**Secreted proteins of human pancreatic stellate cells treated with vehicle, PDGF-BB or the SHP2 inhibitor SHP099**

Pancreatic stellate cells are the fibroblast-like cells that build the dense stroma of pancreatic cancer. They were exposed to DMSO vehicle, the growth factor PDGF-BB, or SHP099, an allosteric inhibitor of the tyrosine phosphatase SHP2. SHP2 relays signals from receptor tyrosine kinases such as the PDGF receptor to the RAS–MAPK pathway. The proteins the cells released into the conditioned medium were then measured.

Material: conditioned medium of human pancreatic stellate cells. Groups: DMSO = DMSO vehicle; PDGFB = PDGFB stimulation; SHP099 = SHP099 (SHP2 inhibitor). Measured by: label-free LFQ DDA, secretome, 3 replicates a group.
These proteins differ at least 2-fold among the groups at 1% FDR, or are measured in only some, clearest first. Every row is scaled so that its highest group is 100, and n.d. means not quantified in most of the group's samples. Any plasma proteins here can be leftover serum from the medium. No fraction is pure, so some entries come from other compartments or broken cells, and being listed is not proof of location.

| Gene | Protein | DMSO | PDGFB | SHP099 |
| --- | --- | --- | --- | --- |
| STC1 | Stanniocalcin-1 | 31 | 100 | 13 |
| INHBA | Inhibin beta A chain | 54 | 100 | 22 |
| THBS1 | Thrombospondin-1 | 100 | 35 | 58 |
| PIK3IP1 | Phosphoinositide-3-kinase-interacting protein 1 | 100 | 20 | 67 |
| FN1 | Fibronectin | 54 | 100 | 40 |
| SPON2 | Spondin-2 | 52 | 100 | 34 |
| BGN | Biglycan | 65 | 100 | 36 |
| HGF | Hepatocyte growth factor | 65 | 100 | 38 |
| PROCR | Endothelial protein C receptor | 50 | 100 | 31 |
| SRPX2 | Sushi repeat-containing protein SRPX2 | 52 | 100 | 40 |
| FSTL1 | Follistatin-related protein 1 | 100 | 72 | 41 |
| VEGFC | Vascular endothelial growth factor C | 49 | 100 | 34 |
| FST | Follistatin | 100 | 92 | 41 |
| STC2 | Stanniocalcin-2 | 100 | 38 | 42 |
| QSOX1 | Sulfhydryl oxidase 1 | 77 | 100 | 47 |
| FAU | Ubiquitin-like FUBI-ribosomal protein eS30 fusion protein | 30 | 100 | 78 |
| IGFBP7 | Insulin-like growth factor-binding protein 7 | 100 | 69 | 45 |
| ADAM17 | Disintegrin and metalloproteinase domain-containing protein 17 | 59 | 100 | 34 |
| GM2A | Ganglioside GM2 activator | 46 | 100 | 36 |
| VCAN | Versican core protein | 74 | 100 | 41 |
| HMGA1 | High mobility group protein HMG-I/HMG-Y | 35 | 57 | 100 |
| PCOLCE | Procollagen C-endopeptidase enhancer 1 | 78 | 100 | 42 |
| CLU | Clusterin | 45 | 100 | 41 |
| COL4A1 | Collagen alpha-1(IV) chain | 100 | 67 | 44 |
| CCN2 | CCN family member 2 | 100 | 49 | 54 |
| RPL36 | Large ribosomal subunit protein eL36 | 38 | 67 | 100 |
| CASP3 | Caspase-3 | 100 | 41 | 52 |
| MFGE8 | Lactadherin | 100 | 60 | 47 |
| COL6A2 | Collagen alpha-2(VI) chain | 75 | 100 | 49 |
| CLEC11A | C-type lectin domain family 11 member A | 45 | 100 | 47 |
| MAN1A1 | Mannosyl-oligosaccharide 1,2-alpha-mannosidase IA | 100 | 72 | 42 |
| SERPINE1 | Plasminogen activator inhibitor 1 | 55 | 100 | 49 |
| DKK3 | Dickkopf-related protein 3 | 100 | 67 | 45 |
| ECM1 | Extracellular matrix protein 1 | 88 | 100 | 47 |
| PTX3 | Pentraxin-related protein PTX3 | 93 | 100 | 50 |
| TNFAIP6 | Tumor necrosis factor-inducible gene 6 protein | 95 | 100 | 37 |
| SDC4 | Syndecan-4 | n.d. | 100 | 40 |
| ABI3BP | Target of Nesh-SH3 | 100 | 54 | 42 |
| NRP1 | Neuropilin-1 | 69 | 100 | 46 |
| GGH | Gamma-glutamyl hydrolase | 100 | 66 | 42 |
| VASN | Vasorin | 65 | 100 | 49 |
| TGM2 | Protein-glutamine gamma-glutamyltransferase 2 | 49 | 78 | 100 |
| MFAP5 | Microfibrillar-associated protein 5 | 99 | 100 | 44 |
| DKK1 | Dickkopf-related protein 1 | 100 | 69 | 45 |
| CDH13 | Cadherin-13 | 85 | 100 | 46 |
| FSTL3 | Follistatin-related protein 3 | 59 | 100 | 46 |
| GALNT2 | Polypeptide N-acetylgalactosaminyltransferase 2 | 100 | 92 | 50 |
| HNRNPH1 | Heterogeneous nuclear ribonucleoprotein H | 48 | 88 | 100 |
| TMSB4X | Thymosin beta-4 | 100 | 70 | 49 |

PDGF-BB stimulation raised many secreted signalling and matrix proteins, including stanniocalcin-1, activin A (INHBA), hepatocyte growth factor, VEGF-C, fibronectin and biglycan. Thrombospondin-1, PIK3IP1, stanniocalcin-2 and CCN2 were instead highest in the vehicle group. The ribosomal protein eL36, HMGA1, HNRNPH1 and transglutaminase 2 peaked with SHP099; these are mainly intracellular proteins, so their rise in the medium may reflect release from damaged cells rather than secretion.